**Protein levels in Saccharomyces cerevisiae SK1 diploid cells through a meiotic time course and at prophase I and metaphase I arrests (1 to 221 of 1331)**

Diploid SK1 budding yeast cells were induced to enter meiosis by transfer to acetate sporulation medium and sampled at successive hours, and vegetatively cycling cells were included for comparison. Two arrested strains were also sampled at 10 h. Cells lacking the transcription factor Ndt80, which switches on the middle sporulation genes, stall in prophase I (pachytene). Cells depleted of the APC/C activator Cdc20 during meiosis stall at metaphase I.

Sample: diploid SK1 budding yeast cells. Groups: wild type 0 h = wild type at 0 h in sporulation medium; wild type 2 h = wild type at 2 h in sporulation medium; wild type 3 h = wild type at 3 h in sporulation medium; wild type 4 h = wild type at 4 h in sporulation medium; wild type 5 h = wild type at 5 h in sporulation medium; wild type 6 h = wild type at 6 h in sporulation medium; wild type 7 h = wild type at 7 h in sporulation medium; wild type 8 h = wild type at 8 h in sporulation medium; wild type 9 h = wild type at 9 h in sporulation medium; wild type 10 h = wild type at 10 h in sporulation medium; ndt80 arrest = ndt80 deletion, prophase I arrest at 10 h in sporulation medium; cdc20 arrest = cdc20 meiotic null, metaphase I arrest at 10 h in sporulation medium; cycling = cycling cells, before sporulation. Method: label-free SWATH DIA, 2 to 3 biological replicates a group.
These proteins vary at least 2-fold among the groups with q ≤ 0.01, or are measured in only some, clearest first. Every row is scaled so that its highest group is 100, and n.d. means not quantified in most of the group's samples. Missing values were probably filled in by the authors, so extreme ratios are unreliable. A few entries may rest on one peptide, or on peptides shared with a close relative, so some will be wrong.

Gene or accession,Protein name,wild type 0 h,wild type 2 h,wild type 3 h,wild type 4 h,wild type 5 h,wild type 6 h,wild type 7 h,wild type 8 h,wild type 9 h,wild type 10 h,ndt80 arrest,cdc20 arrest,cycling
GLY1,Low specificity L-threonine aldolase,13,8,8,7,6,6,6,8,10,9,7,6,100
ARO10,Transaminated amino acid decarboxylase,100,13,10,10,11,11,16,18,21,21,12,20,7
ADY2,Accumulation of dyads protein 2,7,30,40,53,60,77,91,87,96,99,76,100,13
DLD3,D-2-hydroxyglutarate--pyruvate transhydrogenase DLD3,20,15,13,11,10,9,8,8,9,8,8,6,100
"c(""YAL054C",,46,69,70,81,88,89,96,97,89,89,90,100,12
"c(""YEL060C",,27,46,51,62,83,86,82,100,85,96,87,86,7
SPS4,Sporulation-specific protein 4,8,4,7,6,5,5,7,17,86,100,7,10,4
ACH1,Acetyl-CoA hydrolase,58,65,70,71,87,88,91,95,91,100,88,78,11
HSP12,12 kDa heat shock protein,75,83,89,82,90,86,83,100,63,91,85,87,4
OM14,Mitochondrial outer membrane protein OM14,97,100,95,90,86,85,79,68,57,60,84,63,13
EMI2,Putative glucokinase-2,20,19,18,20,19,21,30,47,81,100,21,86,10
DBP3,ATP-dependent RNA helicase DBP3,39,32,29,27,24,21,20,21,24,21,19,17,100
RRT5,Regulator of rDNA transcription protein 5,11,8,12,10,10,13,29,48,65,79,8,100,7
CDA2,Chitin deacetylase 2,14,12,11,13,13,16,34,62,77,89,11,100,11
"c(""YBR092C",,9,5,<1,2,<1,1,1,4,<1,3,3,<1,100
PRB1,Cerevisin,34,51,59,70,85,84,91,100,82,89,85,76,10
HXT3,Low-affinity glucose transporter HXT3,14,14,15,14,13,14,15,15,17,14,17,12,100
NSR1,Nuclear localization sequence-binding protein,25,24,24,23,19,17,16,15,14,13,16,12,100
CIT1,"Citrate synthase, mitochondrial",93,96,100,94,95,95,97,89,82,86,86,77,16
ALD4,"Potassium-activated aldehyde dehydrogenase, mitochondrial",83,98,95,100,91,94,88,81,71,73,83,71,14
SEC61,Protein transport protein SEC61,83,88,94,100,92,87,80,72,68,76,81,72,7
LIA1,Deoxyhypusine hydroxylase,32,26,24,23,23,21,20,19,21,22,20,17,100
SPS2,Sporulation-specific protein 2,10,8,12,10,11,10,23,40,63,77,8,100,7
FET5,Iron transport multicopper oxidase FET5,31,31,34,33,33,39,50,61,69,71,40,100,17
CDC10,Cell division control protein 10,21,21,21,23,23,28,45,62,78,75,26,100,19
"c(""YLR300W",,7,5,8,7,8,6,16,33,73,71,5,100,5
SPC42,Spindle pole body component SPC42,19,18,16,18,18,17,29,43,39,42,16,100,15
IDH1,"Isocitrate dehydrogenase [NAD] subunit 1, mitochondrial",91,95,100,93,94,89,83,88,74,75,96,75,16
INO1,Inositol-3-phosphate synthase,20,36,48,65,82,92,97,92,90,91,100,88,27
DBP2,ATP-dependent RNA helicase DBP2,37,27,23,24,22,21,20,20,20,21,23,17,100
YEF3,Elongation factor 3A,46,43,39,34,28,27,24,19,20,20,21,21,100
PRC1,Carboxypeptidase Y,35,41,43,51,58,60,70,80,85,100,70,81,14
CAR1,Arginase,30,52,57,69,81,88,90,100,90,96,98,79,16
ALD6,"Magnesium-activated aldehyde dehydrogenase, cytosolic",81,70,59,53,47,42,37,34,30,29,29,21,100
SPO19,Sporulation-specific protein 19,11,9,13,11,12,10,23,54,64,67,9,100,8
SNA2,Protein SNA2,32,46,57,68,69,75,88,77,74,65,97,100,15
ALD5,"Aldehyde dehydrogenase 5, mitochondrial",20,22,24,22,22,22,19,19,21,20,21,17,100
SRO9,RNA-binding protein SRO9,37,30,27,22,18,17,17,15,16,14,17,13,100
PNO1,Pre-rRNA-processing protein PNO1,22,17,21,19,20,20,16,18,19,19,20,22,100
SGA1,"Glucoamylase, intracellular sporulation-specific",21,13,17,16,18,14,10,26,93,100,14,34,14
SSO1,Protein SSO1,20,23,23,22,23,28,36,45,65,58,26,100,16
ERG11,Lanosterol 14-alpha demethylase CYP51,15,15,16,17,14,15,14,11,13,15,17,15,100
PEP4,Saccharopepsin,46,50,56,60,68,69,75,82,81,100,77,70,13
ACO2,"Homocitrate dehydratase, mitochondrial",20,24,26,22,21,21,21,21,26,22,21,18,100
"c(""YKR086W",,86,99,98,92,99,100,83,89,82,93,84,82,16
"c(""YGR124W",,32,33,32,31,33,30,30,30,29,28,27,26,100
CWP1,Cell wall protein CWP1,33,34,33,33,37,41,49,77,85,81,37,100,10
"c(""YLR249W",,43,37,32,29,26,24,23,24,23,22,21,29,100
YPS1,Aspartic proteinase 3,52,67,72,75,70,77,79,81,89,91,82,100,19
URA7,CTP synthase 1,34,31,32,30,28,28,26,25,24,23,27,24,100
CIT2,"Citrate synthase, peroxisomal",71,83,85,100,92,97,88,80,77,80,97,79,18
SPS22,Sporulation-specific protein 22,16,12,18,15,14,13,23,43,61,57,12,100,12
CNM67,Chaotic nuclear migration protein 67,17,17,16,18,18,18,35,40,38,36,16,100,15
KGD2,"Dihydrolipoyllysine-residue succinyltransferase component of 2-oxoglutarate dehydrogenase complex, mitochondrial",87,84,87,84,91,89,87,92,93,100,94,80,24
CIT3,"Citrate synthase 3, mitochondrial",22,54,65,73,83,91,89,84,75,74,100,88,31
IDH2,"Isocitrate dehydrogenase [NAD] subunit 2, mitochondrial",92,96,100,93,94,91,75,91,70,71,92,73,20
DON1,Donuts protein 1,19,19,21,19,21,22,42,77,87,100,19,96,16
CYC3,Holocytochrome-c synthase,100,68,57,48,41,33,24,27,22,23,34,19,67
SUC2,Invertase 2,70,80,91,84,86,94,92,100,91,99,99,83,11
ASN1,Asparagine synthetase [glutamine-hydrolyzing] 1,19,21,22,23,24,22,22,22,22,20,18,16,100
NOG2,Nucleolar GTP-binding protein 2,34,30,30,28,23,26,27,30,29,26,29,21,100
PNP1,Purine nucleoside phosphorylase,31,29,30,32,34,37,57,73,90,94,32,100,21
FOX2,Peroxisomal hydratase-dehydrogenase-epimerase,26,42,49,57,65,75,84,84,91,96,86,100,31
YNK1,Nucleoside diphosphate kinase,69,72,70,81,87,84,82,85,80,100,83,75,17
NOP12,Nucleolar protein 12,31,24,29,23,20,20,23,22,18,21,23,20,100
CDC3,Cell division control protein 3,25,24,26,27,30,35,49,70,82,77,29,100,24
NUG1,Nuclear GTP-binding protein NUG1,34,30,30,27,28,27,24,23,25,22,28,26,100
YBR085C-A,Uncharacterized protein YBR085C-A,34,70,77,79,99,100,88,98,67,65,83,59,15
YLR307C-A,Uncharacterized protein YLR307C-A,100,66,67,35,29,22,18,21,31,34,29,12,14
ARO9,Aromatic amino acid aminotransferase 2,100,72,63,53,43,39,35,33,31,33,32,32,22
ZIP1,Synaptonemal complex protein ZIP1,23,21,22,30,45,54,42,34,26,25,100,25,21
IMD4,Inosine-5'-monophosphate dehydrogenase 4,25,26,25,26,24,21,23,23,20,21,21,20,100
RRP3,ATP-dependent rRNA helicase RRP3,31,22,27,21,20,19,19,16,19,19,18,16,100
CAR2,Ornithine aminotransferase,31,48,60,70,90,98,95,100,92,96,98,89,18
LYS20,"Homocitrate synthase, cytosolic isozyme",45,36,30,27,25,20,21,19,17,16,20,16,100
GCV1,"Aminomethyltransferase, mitochondrial",44,58,65,73,80,79,86,91,94,100,88,79,24
MDH1,"Malate dehydrogenase, mitochondrial",78,86,79,90,96,96,96,100,88,99,94,77,18
FUM1,"Fumarate hydratase, mitochondrial",100,98,98,92,87,87,88,86,78,75,91,78,24
YLR363W-A,Uncharacterized protein YLR363W-A,9,8,6,8,4,4,4,6,8,4,6,4,100
LSC1,"Succinate--CoA ligase [ADP-forming] subunit alpha, mitochondrial",78,83,81,83,88,82,84,86,89,100,80,75,23
RLP24,Ribosome biogenesis protein RLP24,30,26,27,23,23,25,24,23,22,25,27,27,100
RIM4,Meiotic activator RIM4,20,31,45,59,81,97,89,74,38,43,100,76,23
HIS1,ATP phosphoribosyltransferase,19,23,22,23,23,20,22,22,25,23,20,22,100
YHR202W,Uncharacterized protein YHR202W,25,31,35,40,51,60,69,81,93,100,70,84,20
ILV3,"Dihydroxy-acid dehydratase, mitochondrial",29,33,30,31,30,30,29,30,26,28,29,24,100
NCE103,Carbonic anhydrase,100,85,87,75,69,65,55,37,29,36,51,29,16
SPR28,Sporulation-regulated protein 28,22,19,24,22,22,21,35,56,71,74,18,100,17
GLK1,Glucokinase-1,100,99,98,97,99,91,90,91,84,81,98,90,20
LDO45,Lipid droplet organization protein LDO45,20,28,36,45,51,70,82,72,95,98,73,100,23
ACS2,Acetyl-coenzyme A synthetase 2,100,84,72,67,55,47,41,35,30,27,39,31,85
SER3,D-3-phosphoglycerate dehydrogenase 1,18,22,23,22,22,25,25,27,26,24,27,33,100
ARO1,Pentafunctional AROM polypeptide,32,31,29,30,29,28,28,26,25,24,26,26,100
GPD1,Glycerol-3-phosphate dehydrogenase [NAD(+)] 1,96,99,100,98,94,93,90,90,75,79,96,93,24
"c(""YDR495C",,13,9,7,10,4,10,9,3,2,2,4,3,100
CHA1,Catabolic L-serine/threonine dehydratase,100,59,40,32,31,30,23,20,21,18,23,14,27
GDH2,NAD-specific glutamate dehydrogenase,100,60,41,33,28,33,37,37,39,40,39,49,18
HOM3,Aspartokinase,30,34,30,31,29,29,29,29,29,28,29,25,100
ILV2,"Acetolactate synthase catalytic subunit, mitochondrial",45,49,46,44,40,38,32,33,32,31,35,27,100
GAS4,"1,3-beta-glucanosyltransferase GAS4",20,18,21,18,20,18,24,39,59,57,17,100,16
PGM2,Phosphoglucomutase 2,67,86,78,85,85,92,100,94,90,93,94,99,27
BAT1,"Branched-chain-amino-acid aminotransferase, mitochondrial",27,40,43,44,47,45,42,39,36,39,39,30,100
MRP8,Uncharacterized protein MRP8,39,40,40,41,45,49,55,76,85,100,45,71,16
MIS1,"C-1-tetrahydrofolate synthase, mitochondrial",40,37,32,37,30,30,30,26,26,27,32,26,100
YHR020W,Putative proline--tRNA ligase YHR020W,37,37,36,34,35,33,32,33,33,34,31,31,100
YUH1,Ubiquitin carboxyl-terminal hydrolase YUH1,27,27,29,39,43,42,51,73,85,82,46,100,21
"c(""YNL019C",,20,15,19,18,18,17,30,47,63,64,15,100,14
YCR087C-A,UPF0743 protein YCR087C-A,27,25,25,25,22,17,19,21,17,16,14,12,100
CDC60,"Leucine--tRNA ligase, cytoplasmic",45,44,40,40,37,34,34,30,30,28,32,33,100
FKS1,"1,3-beta-glucan synthase component FKS1",38,32,31,30,27,27,25,29,30,28,27,24,100
LDS2,Outer spore wall protein LDS2,26,23,23,24,23,22,47,50,86,94,24,100,18
YBR285W,Putative uncharacterized protein YBR285W,8,10,9,8,11,12,15,54,81,100,7,10,6
RPL9A,Large ribosomal subunit protein uL6A,36,34,32,28,28,25,23,25,23,22,24,21,100
MIP6,RNA-binding protein MIP6,18,18,19,19,19,18,27,33,36,32,16,100,16
ARO4,"Phospho-2-dehydro-3-deoxyheptonate aldolase, tyrosine-inhibited",32,33,32,35,34,35,34,35,36,36,30,27,100
MES1,"Methionine--tRNA ligase, cytoplasmic",45,40,41,38,36,35,35,32,33,30,33,34,100
OLA1,Obg-like ATPase 1,43,40,38,39,38,36,35,35,34,35,33,31,100
NOP56,Nucleolar protein 56,44,39,41,36,35,33,30,29,27,25,32,29,100
"c(""YGL076C",,45,48,43,45,40,39,38,33,28,28,35,34,100
HSP150/PIR5/PIR3,Cell wall mannoprotein HSP150,17,25,26,33,38,34,36,56,77,100,32,80,12
RLP7,Ribosome biogenesis protein RLP7,34,30,33,33,32,32,31,29,28,27,29,29,100
LSP1,Sphingolipid long chain base-responsive protein LSP1,53,64,69,70,74,76,76,85,84,100,77,82,25
BXI1,Bax inhibitor 1,35,46,50,46,48,64,72,75,86,99,67,100,23
YNL194C,Uncharacterized plasma membrane protein YNL194C,37,53,58,67,73,81,85,85,94,97,88,100,29
PHO8,Repressible alkaline phosphatase,30,40,46,49,58,65,68,78,85,100,65,77,28
AAH1,Adenine deaminase,19,22,23,20,18,19,20,22,26,21,21,18,100
"c(""YBR181C",,45,46,41,42,37,38,35,30,27,27,33,33,100
GUT2,"Glycerol-3-phosphate dehydrogenase, mitochondrial",89,100,98,86,76,76,73,66,63,64,74,70,27
SPR1,"Sporulation-specific glucan 1,3-beta-glucosidase",17,15,20,18,19,15,20,32,68,62,15,100,15
RPL28,Large ribosomal subunit protein uL15,45,48,44,43,39,39,38,33,30,30,35,36,100
NCE102,Non-classical export protein 2,39,63,69,80,76,81,95,81,73,88,86,100,26
HOM2,Aspartate-semialdehyde dehydrogenase,33,38,38,37,38,35,35,34,33,35,33,30,100
RPF1,Ribosome production factor 1,22,21,18,26,15,14,14,18,22,17,21,14,100
RPS31,Ubiquitin-ribosomal protein eS31 fusion protein,43,44,41,39,38,37,34,34,29,30,34,33,100
NOP13,Nucleolar protein 13,34,31,31,31,28,27,28,27,22,26,26,25,100
ASP1,L-asparaginase 1,31,30,29,28,31,27,31,28,32,31,30,28,100
LYS4,"Homoaconitase, mitochondrial",33,34,35,32,31,30,29,32,35,32,34,29,100
MRD1,Multiple RNA-binding domain-containing protein 1,23,23,24,22,20,20,19,20,23,21,25,21,100
ILV1,"Threonine dehydratase, mitochondrial",41,40,38,37,38,36,33,33,34,31,37,32,100
"c(""YKL127W",,66,80,80,79,83,88,98,91,86,74,95,100,19
YER156C,MYG1 protein YER156C,32,33,34,29,33,29,34,34,36,32,35,32,100
FSH1,Family of serine hydrolases 1,85,70,62,56,51,46,42,42,42,42,42,30,100
LEU9,"2-isopropylmalate synthase 2, mitochondrial",40,36,34,29,30,29,27,23,26,26,28,22,100
RRT12,Subtilase-type proteinase RRT12,20,17,22,20,19,18,22,46,74,74,17,100,15
LSC2,"Succinate--CoA ligase [ADP-forming] subunit beta, mitochondrial",94,96,95,94,98,95,94,100,97,98,97,94,30
TEF4,Elongation factor 1-gamma 2,48,47,41,40,38,36,34,32,30,30,33,32,100
CIC1,Proteasome-interacting protein CIC1,28,27,24,22,24,29,23,20,23,25,23,22,100
ILS1,"Isoleucine--tRNA ligase, cytoplasmic",41,40,39,36,33,33,31,30,28,27,30,31,100
PDS1,Securin,9,9,12,21,21,34,19,13,12,10,29,100,8
MAE1,"NAD-dependent malic enzyme, mitochondrial",55,46,43,38,36,34,32,33,33,31,37,30,100
TMA17,Translation machinery-associated protein 17,50,67,68,76,92,92,87,100,85,92,91,72,19
HAS1,ATP-dependent RNA helicase HAS1,26,22,28,25,21,24,23,22,22,19,24,22,100
PRX1,"Peroxiredoxin PRX1, mitochondrial",68,78,76,82,90,92,93,95,89,100,97,77,22
PES4,Protein PES4,18,16,20,18,18,16,33,40,40,36,15,100,15
NOP58,Nucleolar protein 58,34,35,36,35,32,30,29,28,27,25,29,30,100
SPG4,Stationary phase protein 4,19,67,72,80,100,82,78,75,58,56,67,40,23
NUS1,Dehydrodolichyl diphosphate synthase complex subunit NUS1,32,35,37,45,50,66,75,71,89,95,83,100,33
ERG3,Delta(7)-sterol 5(6)-desaturase ERG3,88,43,33,39,22,22,20,16,19,16,24,20,100
"c(""YDL225W",,25,26,25,30,34,36,48,75,75,80,29,100,28
SPR3,Sporulation-regulated protein 3,28,25,29,25,28,25,43,65,80,70,24,100,23
LDS1,Outer spore wall protein LDS1,26,20,27,23,26,22,36,45,77,73,20,100,20
"c(""YCL040W",,40,67,68,65,50,62,67,68,50,78,68,100,9
RPL14B,Large ribosomal subunit protein eL14B,38,39,38,36,31,32,27,24,23,23,28,28,100
CTS2,Sporulation-specific chitinase 2,27,22,27,26,24,21,21,35,100,90,25,45,20
NOP4,Nucleolar protein 4,25,28,30,25,22,23,24,22,25,25,28,24,100
ROD1,Protein ROD1,19,34,34,49,64,67,78,95,98,100,70,63,11
ADY3,Accumulates dyads protein 3,27,26,25,28,27,28,40,49,52,47,25,100,23
KRS1,"Lysine--tRNA ligase, cytoplasmic",45,43,42,39,39,38,36,36,34,33,36,35,100
GSC2,"1,3-beta-glucan synthase component GSC2",31,26,27,28,27,26,40,44,71,76,21,100,25
YPR027C,Uncharacterized membrane protein YPR027C,28,22,28,24,27,25,37,51,60,58,21,100,21
ATG42,Vacuolar serine-type carboxypeptidase ATG42,46,57,68,68,76,77,74,99,100,90,88,81,23
MAK21,Ribosome biogenesis protein MAK21,31,33,34,30,26,31,31,31,29,30,34,30,100
"c(""YGL031C",,35,38,42,38,31,36,33,28,25,24,32,35,100
FRM2,nitroreductase FRM2,17,23,23,20,17,16,18,21,24,22,24,16,100
SPO74,Sporulation-specific protein 74,17,16,18,18,16,15,31,38,28,27,14,100,14
SAS5,Something about silencing protein 5,87,94,83,62,92,88,91,100,77,100,78,73,8
CTR1,Copper transport protein CTR1,100,79,55,46,36,33,26,25,26,26,29,25,93
MRK1,Serine/threonine-protein kinase MRK1,32,23,26,26,29,23,31,56,63,57,22,100,20
TIF4631,Eukaryotic initiation factor 4F subunit p150,40,37,38,32,32,33,30,30,25,27,29,30,100
MRT4,Ribosome assembly factor MRT4,36,37,37,36,37,35,35,34,34,34,35,33,100
OAC1,Mitochondrial oxaloacetate transport protein,25,34,35,31,31,31,32,30,29,27,33,27,100
SRP40,Suppressor protein SRP40,30,26,33,31,27,26,27,23,25,12,22,21,100
HHO1,Histone H1,28,30,32,36,43,49,63,58,58,62,50,100,30
SPR2,Sorulation-regulated protein 2,19,16,20,19,19,14,17,39,89,100,15,51,15
"c(""YGR086C",,60,71,77,74,98,78,90,100,100,91,93,90,24
UNDEF_SK1_2169-4847,,98,100,92,95,93,87,86,90,87,87,85,85,34
"c(""YCR073W-A",,50,55,55,58,61,61,58,69,85,100,60,58,22
BAT2,"Branched-chain-amino-acid aminotransferase, cytosolic",100,96,91,90,88,85,87,87,85,83,79,85,36
YDR461C-A,Uncharacterized protein YDR461C-A,15,20,18,20,23,22,30,16,86,100,8,47,8
TUB1,Tubulin alpha-1 chain,34,37,40,48,59,68,82,87,82,79,76,100,41
GFA1,Glutamine--fructose-6-phosphate aminotransferase [isomerizing],36,39,42,45,47,56,69,72,99,100,56,95,37
EIS1,Eisosome protein 1,62,72,76,84,90,92,94,97,93,100,94,91,37
RPL16A,Large ribosomal subunit protein uL13A,49,47,43,42,38,37,37,32,29,28,34,36,100
PDH1,Probable 2-methylcitrate dehydratase,44,73,85,87,96,98,100,96,96,91,99,83,26
HXT2,High-affinity glucose transporter HXT2,63,51,54,45,41,39,29,32,32,30,37,30,100
DLD1,"D-lactate dehydrogenase [cytochrome] 1, mitochondrial",92,100,89,98,92,88,82,81,71,67,80,68,31
GIS1,Transcriptional activator/repressor GIS1,25,24,23,22,28,23,29,46,68,64,26,100,19
HXK1,Hexokinase-1,100,95,94,87,83,86,77,77,72,70,93,76,22
POR1,Non-selective voltage-gated ion channel 1,95,100,91,92,84,84,78,75,65,70,80,65,27
ABF2,"ARS-binding factor 2, mitochondrial",43,49,49,48,58,56,66,78,88,88,57,100,30
"c(""YIL148W",,50,51,45,48,43,42,35,35,27,32,36,35,100
MLS1,Malate synthase 1,96,98,100,98,88,93,89,85,83,84,98,94,25
GNA1,Glucosamine 6-phosphate N-acetyltransferase,29,33,34,35,36,40,51,66,80,100,38,75,23
CDS1,Phosphatidate cytidylyltransferase,49,50,45,48,43,42,35,35,27,31,35,34,100
YER010C,4-hydroxy-4-methyl-2-oxoglutarate aldolase,34,43,39,51,67,71,75,84,89,100,82,92,30
ACS1,Acetyl-coenzyme A synthetase 1,32,61,69,80,85,95,100,94,85,90,89,97,33
ERG5,C-22 sterol desaturase ERG5,41,36,35,35,31,34,31,32,36,33,32,28,100
NDT80,Meiosis-specific transcription factor NDT80,20,18,20,22,18,19,30,34,30,24,17,100,19
HEF3,Elongation factor 3B,36,38,37,41,44,51,57,67,71,75,53,100,51
ICL1,Isocitrate lyase,90,100,91,92,78,77,71,67,56,57,71,64,27
"c(""YDR447C",,53,56,50,48,46,45,40,38,30,34,37,39,100
PWP1,Periodic tryptophan protein 1,38,33,36,32,36,33,35,32,30,34,33,32,100
YCK2,Casein kinase I homolog 2,30,34,33,33,31,41,49,64,82,81,35,100,40
"c(""YJL106W",,21,36,13,15,9,55,68,68,64,72,43,100,19
"c(""YBL075C",,29,33,35,34,41,52,65,84,100,100,59,86,30
"c(""YDR011W",,28,30,31,27,27,27,26,26,30,28,26,23,100
"c(""YMR321C",,35,34,39,34,34,35,34,33,36,35,34,30,100
STO1,Nuclear cap-binding protein complex subunit 1,32,31,34,35,34,48,66,64,65,61,43,100,47
ETR1,"Enoyl-[acyl-carrier-protein] reductase, mitochondrial",62,79,87,97,98,94,95,98,88,99,100,95,30
GPH1,Glycogen phosphorylase,90,100,96,99,94,96,93,89,88,97,92,95,29
YSW1,Spore-specific protein YSW1,23,23,25,22,23,21,35,43,46,38,20,100,21
ODC1,Mitochondrial 2-oxodicarboxylate carrier 1,89,100,82,85,79,71,75,64,60,60,71,68,23

Sporulation-specific proteins such as SPS2, CDA1, CDA2 and RRT5 climb from about 7 h and are high in the metaphase I arrest, but stay low in the ndt80 prophase arrest, as expected for products of Ndt80-dependent middle genes. Cycling cells stand apart, with high levels of the glucose transporter HXT3 and of translation and ribosome biogenesis factors (YEF3, DBP2, NSR1, KRR1), and little of the acetate-induced ADY2. Some identifiers are given only as systematic gene names.